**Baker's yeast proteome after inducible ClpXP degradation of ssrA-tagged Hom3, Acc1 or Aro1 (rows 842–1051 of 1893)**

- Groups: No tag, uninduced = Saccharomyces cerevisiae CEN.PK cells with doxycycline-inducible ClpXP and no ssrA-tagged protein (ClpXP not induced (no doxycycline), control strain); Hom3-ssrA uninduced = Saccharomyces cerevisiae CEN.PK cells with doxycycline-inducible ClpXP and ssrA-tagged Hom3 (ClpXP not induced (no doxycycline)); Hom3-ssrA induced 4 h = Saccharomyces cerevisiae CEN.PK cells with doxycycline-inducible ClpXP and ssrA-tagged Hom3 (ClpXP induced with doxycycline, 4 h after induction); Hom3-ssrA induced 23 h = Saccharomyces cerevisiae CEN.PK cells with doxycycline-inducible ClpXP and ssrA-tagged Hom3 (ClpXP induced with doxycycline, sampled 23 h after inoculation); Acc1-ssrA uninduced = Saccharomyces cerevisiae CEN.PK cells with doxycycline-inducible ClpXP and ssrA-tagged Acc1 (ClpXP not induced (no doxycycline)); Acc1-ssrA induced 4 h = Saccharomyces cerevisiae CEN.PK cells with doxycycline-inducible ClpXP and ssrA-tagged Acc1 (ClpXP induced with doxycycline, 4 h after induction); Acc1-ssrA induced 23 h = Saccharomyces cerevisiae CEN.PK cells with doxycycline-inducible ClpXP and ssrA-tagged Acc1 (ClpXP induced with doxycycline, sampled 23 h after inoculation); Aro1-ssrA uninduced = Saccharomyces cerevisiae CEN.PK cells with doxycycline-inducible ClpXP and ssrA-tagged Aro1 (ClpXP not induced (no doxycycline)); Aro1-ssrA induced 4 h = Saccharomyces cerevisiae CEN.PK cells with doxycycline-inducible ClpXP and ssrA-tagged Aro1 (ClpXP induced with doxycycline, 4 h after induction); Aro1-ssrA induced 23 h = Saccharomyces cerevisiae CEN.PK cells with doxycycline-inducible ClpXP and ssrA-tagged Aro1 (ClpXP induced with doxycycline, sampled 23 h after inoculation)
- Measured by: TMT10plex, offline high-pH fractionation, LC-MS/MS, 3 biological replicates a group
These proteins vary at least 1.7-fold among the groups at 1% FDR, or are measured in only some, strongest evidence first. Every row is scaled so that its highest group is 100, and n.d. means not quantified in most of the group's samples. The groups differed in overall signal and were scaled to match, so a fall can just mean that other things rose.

gene name	name	No tag, uninduced	Hom3-ssrA uninduced	Hom3-ssrA induced 4 h	Hom3-ssrA induced 23 h	Acc1-ssrA uninduced	Acc1-ssrA induced 4 h	Acc1-ssrA induced 23 h	Aro1-ssrA uninduced	Aro1-ssrA induced 4 h	Aro1-ssrA induced 23 h
TOF1	Topoisomerase 1-associated factor 1	34	37	52	100	34	49	56	33	58	51
RRS1	Regulator of ribosome biosynthesis	36	42	75	100	38	65	82	34	64	77
ATP15	ATP synthase subunit epsilon, mitochondrial	100	85	29	28	94	28	38	94	31	32
RPC25	DNA-directed RNA polymerase III subunit RPC8	83	100	39	22	80	44	31	79	44	33
COX15	Heme A synthase COX15	30	37	51	55	34	45	48	36	51	100
CDC16	Anaphase-promoting complex subunit CDC16	45	48	88	98	47	89	74	45	100	83
IRC19	Increased recombination centers protein 19	39	36	71	100	33	56	98	31	64	61
ATG42	Vacuolar serine-type carboxypeptidase ATG42	27	20	52	100	29	32	54	28	46	64
PRE2	Proteasome subunit beta type-5	30	35	51	54	31	42	42	30	48	100
CMS1	Protein CMS1	84	88	39	33	100	41	31	98	41	29
SSU72	RNA polymerase II subunit A C-terminal domain phosphatase SSU72	32	34	91	73	28	92	82	29	86	100
SCM3	Protein SCM3	32	34	57	100	32	52	59	34	64	57
BUL2	Ubiquitin ligase-binding protein BUL2	31	29	47	100	23	41	68	32	57	98
MDM1	Structural protein MDM1	24	25	56	63	33	55	61	32	63	100
RPS29A	Small ribosomal subunit protein uS14A	66	72	88	41	61	92	37	65	100	67
SLC1	1-acyl-sn-glycerol-3-phosphate acyltransferase	40	44	73	92	38	73	100	39	70	76
TAN1	tRNA acetyltransferase TAN1	95	100	69	44	94	69	52	91	62	39
ARD1	N-terminal acetyltransferase A complex catalytic subunit ARD1	67	63	19	21	100	25	16	97	22	27
RPB7	DNA-directed RNA polymerase II subunit RPB7	97	84	41	24	95	45	41	100	39	41
CWH43	Protein CWH43	46	50	76	85	43	66	94	41	74	100
AAT1	Aspartate aminotransferase, mitochondrial	100	98	58	44	98	61	62	98	59	60
RFT1	Man(5)GlcNAc(2)-PP-dolichol translocation protein RFT1	32	35	59	78	28	53	71	36	62	100
VPS53	Vacuolar protein sorting-associated protein 53	44	52	88	100	44	89	93	42	90	90
MRPL16	Large ribosomal subunit protein uL16m	74	81	42	19	100	30	28	95	32	19
ANT1	Peroxisomal adenine nucleotide transporter 1	37	41	85	86	36	65	66	37	85	100
RNY1	Ribonuclease T2-like	30	30	57	100	29	42	82	34	49	62
RET2	Coatomer subunit delta	73	69	37	22	100	34	35	88	34	41
SCJ1	DnaJ-related protein SCJ1	87	91	49	35	97	65	91	100	52	41
CLU1	Clustered mitochondria protein 1	51	54	78	100	45	75	89	43	92	73
HOC1	Putative glycosyltransferase HOC1	27	25	38	57	25	43	45	27	48	100
FAA4	Long-chain-fatty-acid--CoA ligase 4	53	48	39	28	57	74	100	55	40	41
NKP1	Inner kinetochore subunit NKP1	31	36	44	100	28	52	67	29	50	77
SSA1	Heat shock protein SSA1	19	18	20	30	19	18	100	26	16	52
GRX1	Glutaredoxin-1	26	28	59	60	24	51	100	32	54	68
YDL183C	Uncharacterized protein YDL183C	36	33	57	88	32	51	100	39	49	85
MOB1	DBF2 kinase activator protein MOB1	46	48	78	72	33	81	100	34	79	95
CLF1	Pre-mRNA-splicing factor CLF1	40	42	69	98	37	66	75	38	65	100
VMA16	V-type proton ATPase subunit c''	42	53	74	79	43	67	84	33	74	100
RNQ1	[PIN+] prion protein RNQ1	80	84	42	35	100	44	43	95	71	44
TLG2	t-SNARE affecting a late Golgi compartment protein 2	36	36	57	100	38	66	90	37	63	85
ILS1	Isoleucine--tRNA ligase, cytoplasmic	39	37	56	100	39	48	57	39	52	82
AIM41	Altered inheritance of mitochondria protein 41, mitochondrial	30	30	37	100	30	42	58	32	40	76
RPM2	Ribonuclease P protein component, mitochondrial	38	37	33	100	42	32	46	39	38	64
YML082W	Putative cystathionine gamma-synthase YML082W	44	45	63	100	42	57	86	44	56	88
RGT2	High glucose sensor RGT2	50	62	32	38	63	91	64	96	100	37
MRPL27	Large ribosomal subunit protein mL41	83	86	34	28	100	28	31	97	41	25
HOM2	Aspartate-semialdehyde dehydrogenase	37	40	49	50	39	27	22	41	100	75
ATG26	Sterol 3-beta-glucosyltransferase	34	41	88	100	32	88	96	40	81	47
MDJ1	DnaJ homolog 1, mitochondrial	35	39	49	100	43	51	98	42	50	92
PER1	Protein PER1	38	50	70	93	35	65	100	35	76	74
CTR86	Ataxin-10 homolog	76	80	39	39	100	37	44	88	39	37
DRS2	Phospholipid-transporting ATPase DRS2	41	40	65	100	42	57	88	38	67	89
BNA3	Probable kynurenine--oxoglutarate transaminase BNA3	90	81	44	94	100	35	32	96	40	80
NMD5	Nonsense-mediated mRNA decay protein 5	41	48	65	87	46	64	100	42	71	92
YGL114W	Putative oligopeptide transporter YGL114W	42	49	78	100	44	76	56	44	80	96
HOS3	Histone deacetylase HOS3	49	52	82	94	43	74	91	44	87	100
BMT5	25S rRNA (uridine(2634)-N(3))-methyltransferase	38	45	76	100	34	69	86	34	65	76
FLC2	Flavin carrier protein 2	58	63	71	36	50	96	72	54	100	36
YPT6	GTP-binding protein YPT6	84	84	50	31	94	49	39	83	37	100
FRA1	Putative Xaa-Pro aminopeptidase FRA1	81	75	29	28	85	28	22	100	26	33
STR3	Cystathionine beta-lyase	70	78	100	26	71	56	32	76	60	21
TRS130	Trafficking protein particle complex II-specific subunit 130	41	46	85	100	41	76	95	38	83	89
MIC27	MICOS complex subunit MIC27	38	40	77	100	33	64	83	39	63	86
YMC2	Carrier protein YMC2, mitochondrial	42	43	69	100	42	56	61	42	65	92
RAD14	DNA repair protein RAD14	36	33	58	76	48	63	64	39	58	100
APL6	AP-3 complex subunit beta	50	53	86	91	45	83	100	47	96	79
TRP5	Tryptophan synthase	100	88	62	38	94	42	37	89	44	40
ERG9	Squalene synthase ERG9	42	49	70	78	38	61	86	42	67	100
TPS2	Trehalose-phosphatase	46	46	65	95	48	58	90	51	64	100
PRE10	Probable proteasome subunit alpha type-7	33	31	56	63	28	53	42	27	54	100
PUP1	Proteasome subunit beta type-2	28	32	55	64	28	51	44	29	55	100
MVD1	Diphosphomevalonate decarboxylase	76	66	37	29	85	37	59	100	34	32
SPC42	Spindle pole body component SPC42	86	79	45	49	100	50	51	99	40	33
YVH1	Tyrosine-protein phosphatase YVH1	77	87	50	24	100	46	40	98	28	34
SMY2	Protein SMY2	51	36	79	50	46	100	55	42	86	33
HXT1	Low-affinity glucose transporter HXT1	63	71	67	25	57	100	77	50	90	27
AFT1	Iron-regulated transcriptional activator AFT1	46	51	95	74	23	95	100	31	91	58
GGC1	Mitochondrial GTP/GDP carrier protein 1	76	73	73	100	75	48	34	79	67	85
RPS8A	Small ribosomal subunit protein eS8A	89	78	47	44	100	48	34	88	51	49
JIP4	Uncharacterized protein JIP4	23	27	74	92	20	56	72	21	63	100
TRF5	Poly(A) RNA polymerase protein 1	38	42	68	82	33	75	100	37	74	73
MET17	Homocysteine/cysteine synthase	35	32	41	56	39	30	25	38	29	100
RRP15	Ribosomal RNA-processing protein 15	93	100	48	35	92	51	44	86	46	37
PRK1	Actin-regulating kinase PRK1	92	95	57	26	88	68	38	100	47	26
SPB1	27S pre-rRNA (guanosine(2922)-2'-O)-methyltransferase	42	42	64	85	41	66	100	38	76	60
PFK26	6-phosphofructo-2-kinase 1	34	39	48	100	39	42	56	38	50	67
YCT1	High affinity cysteine transporter	91	95	71	66	95	95	41	96	100	37
NIC96	Nucleoporin NIC96	83	100	59	28	95	64	42	97	69	35
ATP18	ATP synthase subunit J, mitochondrial	44	41	65	69	38	82	74	33	71	100
RIB2	Bifunctional protein RIB2	90	84	47	34	100	44	31	93	39	35
RPS2	Small ribosomal subunit protein uS5	78	76	40	33	100	44	44	100	41	47
ALG5	Dolichyl-phosphate beta-glucosyltransferase	52	51	81	83	49	87	100	49	84	90
VPS21	Vacuolar protein sorting-associated protein 21	57	53	29	36	100	20	40	92	23	39
NOP16	Nucleolar protein 16	79	93	50	30	100	67	34	99	56	30
OAF3	Oleate activated transcription factor 3	37	44	70	100	35	71	88	36	74	87
YER134C	Putative magnesium-dependent phosphatase YER134C	39	32	53	76	28	72	100	35	57	76
TCB2	Tricalbin-2	100	81	51	33	73	57	45	76	59	49
SSA2	Heat shock protein SSA2	93	78	33	43	100	31	81	81	27	52
BUD20	Bud site selection protein 20	80	74	34	26	100	54	35	90	50	24
SVF1	Ceramide-binding protein SVF1	82	92	49	33	98	42	63	100	40	43
IES2	Ino eighty subunit 2	47	53	94	100	44	93	100	45	89	73
KTD1	Protein-toxin resistance protein KTD1	18	18	45	76	21	58	100	17	59	80
CAN1	Arginine permease CAN1	55	57	33	51	46	100	70	50	96	36
ARG5,6	Protein ARG5,6, mitochondrial	52	50	55	100	53	31	43	53	42	74
MYO4	Myosin-4	38	40	59	100	40	62	73	37	58	68
NDI1	Rotenone-insensitive NADH-ubiquinone oxidoreductase, mitochondrial	90	93	71	29	87	64	43	100	62	50
CCT3	T-complex protein 1 subunit gamma	88	81	47	34	100	53	51	92	44	46
MRPL1	Large ribosomal subunit protein uL1m	76	68	36	52	100	36	44	95	37	55
RAF1	Trans-acting factor D	50	48	71	100	39	64	74	37	70	94
JIP5	WD repeat-containing protein JIP5	100	100	60	36	97	54	61	99	43	36
SCW10	Probable family 17 glucosidase SCW10	34	43	63	78	28	65	100	31	47	60
PRP9	Pre-mRNA-splicing factor PRP9	36	38	53	100	42	45	71	40	54	58
LSO2	Protein LSO2	59	30	100	90	53	82	46	47	86	88
ADE12	Adenylosuccinate synthetase	93	81	34	54	100	43	29	87	40	27
NCL1	Multisite-specific tRNA:(cytosine-C(5))-methyltransferase	85	81	42	39	93	40	45	100	41	38
OCA2	Tyrosine-protein phosphatase-like protein OCA2	85	100	57	38	84	64	50	95	56	24
ARC1	tRNA-aminoacylation cofactor ARC1	35	34	54	100	40	47	71	35	51	71
GDH1	NADP-specific glutamate dehydrogenase 1	36	36	63	73	30	62	26	34	46	100
YML6	Large ribosomal subunit protein uL4m	96	88	50	31	96	71	35	100	47	31
PGI1	Glucose-6-phosphate isomerase	31	33	55	53	31	51	27	29	53	100
RPS3	Small ribosomal subunit protein uS3	88	92	64	45	100	66	50	95	65	63
ATP7	ATP synthase subunit d, mitochondrial	95	83	23	26	100	23	23	98	21	28
EDC3	Enhancer of mRNA-decapping protein 3	90	97	60	33	99	62	47	100	64	49
HCS1	DNA polymerase alpha-associated DNA helicase A	37	39	69	100	37	52	82	37	59	97
NPA3	GPN-loop GTPase 1	78	76	69	36	100	67	56	98	66	33
TLG1	t-SNARE affecting a late Golgi compartment protein 1	22	30	67	90	20	63	100	21	67	100
SLS1	Sigma-like sequence protein 1, mitochondrial	31	36	51	100	34	43	52	35	45	58
ALA1	Alanine--tRNA ligase, mitochondrial	89	85	50	46	100	51	37	95	50	50
AKL1	Serine/threonine-protein kinase AKL1	100	76	39	18	55	52	37	51	39	26
YJR124C	Uncharacterized membrane protein YJR124C	50	48	95	90	56	81	48	44	100	86
SSZ1	Ribosome-associated complex subunit SSZ1	89	100	47	23	80	49	56	84	39	38
RPL19A	Large ribosomal subunit protein eL19A	50	50	84	79	44	74	56	45	78	100
EMI2	Putative glucokinase-2	26	26	37	79	27	28	62	31	34	100
KGD1	2-oxoglutarate dehydrogenase, mitochondrial	82	69	41	54	91	40	42	100	43	55
RTF1	RNA polymerase-associated protein RTF1	81	83	57	26	96	60	52	100	46	39
MDG1	Signal transduction protein MDG1	36	43	94	54	26	88	54	31	100	41
PSP2	Protein PSP2	73	47	32	45	89	32	33	100	52	43
RUD3	GRIP domain-containing protein RUD3	62	58	39	69	100	30	48	93	43	78
MCR1	NADH-cytochrome b5 reductase 2	89	79	47	57	99	44	64	100	50	65
MON1	Vacuolar fusion protein MON1	39	49	66	100	47	87	87	43	86	77
HIP1	Histidine permease	76	100	44	33	78	88	37	71	81	29
CUZ1	CDC48-associated ubiquitin-like/zinc finger protein 1	81	82	41	34	100	52	36	98	51	28
DPS1	Aspartate--tRNA ligase, cytoplasmic	53	36	100	68	46	77	35	45	78	82
UGA3	Transcriptional activator protein UGA3	32	33	59	100	27	41	43	29	55	56
RPN10	26S proteasome regulatory subunit RPN10	85	95	65	26	76	70	43	100	61	35
SOF1	Protein SOF1	87	100	65	32	92	57	43	95	48	36
YDR476C	Uncharacterized protein YDR476C	74	100	43	25	78	47	51	94	33	24
MRPL11	Large ribosomal subunit protein uL10m	89	100	62	35	84	66	62	99	64	39
BLM10	Proteasome activator BLM10	45	49	61	64	45	66	100	46	66	52
YNL035C	Uncharacterized WD repeat-containing protein YNL035C	31	34	75	89	40	79	59	37	81	100
ZRC1	Vacuolar zinc transporter ZRC1	54	58	96	100	47	87	86	47	97	99
RKM5	Ribosomal lysine N-methyltransferase 5	98	100	49	50	85	34	30	94	43	49
YBT1	ATP-dependent bile acid permease	34	34	67	100	31	53	47	31	63	86
HSM3	DNA mismatch repair protein HSM3	41	49	80	90	42	74	97	40	79	100
CYC1	Cytochrome c isoform 1	50	62	88	72	62	50	36	59	61	100
YCR023C	Major facilitator superfamily domain-containing protein YCR023C	44	46	76	98	43	50	43	49	67	100
ATP12	Protein ATP12, mitochondrial	46	46	85	98	42	100	68	41	89	84
ACB1	Acyl-CoA-binding protein	24	30	47	29	22	47	100	24	28	55
OMA1	Mitochondrial metalloendopeptidase OMA1	82	92	42	29	100	49	23	97	42	23
RNR4	Ribonucleoside-diphosphate reductase small chain 2	100	96	41	21	94	38	59	85	34	45
VPS15	Serine/threonine-protein kinase VPS15	43	57	82	88	49	92	100	51	99	99
IGO2	mRNA stability protein IGO2	55	51	100	72	48	72	27	48	76	61
GAS1	1,3-beta-glucanosyltransferase GAS1	100	91	66	43	84	65	33	91	69	55
GOR1	Glyoxylate reductase 1	40	34	32	52	37	33	58	41	33	100
YRA1	RNA annealing protein YRA1	97	100	85	47	78	86	40	76	74	39
RPS19A	Small ribosomal subunit protein eS19A	75	78	61	31	100	63	41	92	59	34
VHC1	Vacuolar cation-chloride cotransporter 1	85	88	51	35	100	57	33	97	70	41
SHY1	Cytochrome oxidase assembly protein SHY1	40	43	68	100	41	63	78	42	64	86
CHO2	Phosphatidylethanolamine N-methyltransferase	59	71	100	50	52	87	48	54	99	40
TYS1	Tyrosine--tRNA ligase, cytoplasmic	91	83	50	77	95	45	54	100	50	79
VTC1	Vacuolar transporter chaperone complex subunit 1	41	44	62	100	35	72	62	33	78	73
STT3	Dolichyl-diphosphooligosaccharide--protein glycosyltransferase subunit STT3	87	95	48	37	100	61	43	92	68	43
ARC40	Actin-related protein 2/3 complex subunit 1	40	48	72	77	42	67	89	42	70	100
PEX30	Peroxisomal membrane protein PEX30	33	42	65	100	39	68	89	42	75	78
BUD2	Inhibitory regulator protein BUD2/CLA2	47	49	75	100	42	68	77	44	75	99
GPB1	Guanine nucleotide-binding protein subunit beta 1	38	48	62	78	36	70	69	38	69	100
BEM4	GTPase-GDP dissociation stimulator BEM4	44	48	79	73	42	77	100	38	77	63
ALG1	Chitobiosyldiphosphodolichol beta-mannosyltransferase	37	40	66	84	39	56	100	40	71	77
SRP40	Suppressor protein SRP40	100	90	55	38	89	44	35	87	47	37
SHS1	Seventh homolog of septin 1	91	87	50	33	100	55	44	97	45	35
MDR1	GTPase-activating protein GYP2	54	59	91	85	50	96	96	47	100	87
BNR1	BNI1-related protein 1	38	43	64	100	40	61	80	35	71	76
TIF1	ATP-dependent RNA helicase eIF4A	90	95	38	30	100	39	41	86	33	47
TEA1	TY1 enhancer activator	46	47	88	100	43	58	50	45	74	70
DBP6	ATP-dependent RNA helicase DBP6	100	86	45	21	77	51	30	71	43	31
FKS1	1,3-beta-glucan synthase component FKS1	76	79	73	46	78	89	60	75	100	39
HXK1	Hexokinase-1	47	53	36	61	71	26	71	100	37	59
FAB1	1-phosphatidylinositol 3-phosphate 5-kinase FAB1	44	51	78	100	48	75	72	46	79	67
TAL1	Transaldolase	52	49	55	100	55	39	58	53	41	96
ATP17	ATP synthase subunit f, mitochondrial	83	100	50	39	86	58	35	84	60	37
SAC3	Nuclear mRNA export protein SAC3	91	98	58	42	100	57	42	96	52	27
FBA1	Fructose-bisphosphate aldolase	36	30	67	85	42	60	85	40	54	100
RSE1	Pre-mRNA-splicing factor RSE1	93	92	60	34	100	51	48	98	58	58
YOL107W	Transmembrane protein 115 homolog	90	100	48	35	93	46	35	95	48	80
RPT5	26S proteasome regulatory subunit 6A	100	89	41	19	54	50	36	57	33	27
CDC42	Cell division control protein 42	48	45	84	93	52	71	79	48	85	100
OSH6	Oxysterol-binding protein homolog 6	96	87	42	43	100	56	64	98	47	47
SOL2	6-phosphogluconolactonase-like protein 2	65	72	60	22	66	81	100	71	59	41
ARG8	Acetylornithine aminotransferase, mitochondrial	47	37	86	100	55	40	26	59	56	55
ADK1	Adenylate kinase	31	30	61	53	30	71	100	27	57	54
ADO1	Adenosine kinase	83	100	63	31	76	45	55	73	44	52
LAT1	Dihydrolipoyllysine-residue acetyltransferase component of pyruvate dehydrogenase complex, mitochondrial	59	47	83	80	51	86	100	49	89	88
SPE4	Spermine synthase SPE4	70	100	33	28	81	35	26	80	30	31
DMA2	E3 ubiquitin-protein ligase DMA2	100	87	47	32	90	54	42	95	51	36
HHT1	Histone H3	39	50	87	63	27	84	41	30	100	66
GGA2	ADP-ribosylation factor-binding protein GGA2	47	48	68	96	46	65	100	46	66	77
YJL068C	S-formylglutathione hydrolase	94	100	46	36	98	46	40	98	40	39
CPR6	Peptidyl-prolyl cis-trans isomerase CPR6	68	55	38	37	100	49	73	82	38	67
PRP3	U4/U6 small nuclear ribonucleoprotein PRP3	46	46	78	100	46	65	81	52	77	99
CEX1	Cytoplasmic export protein 1	99	98	74	45	91	80	71	100	82	57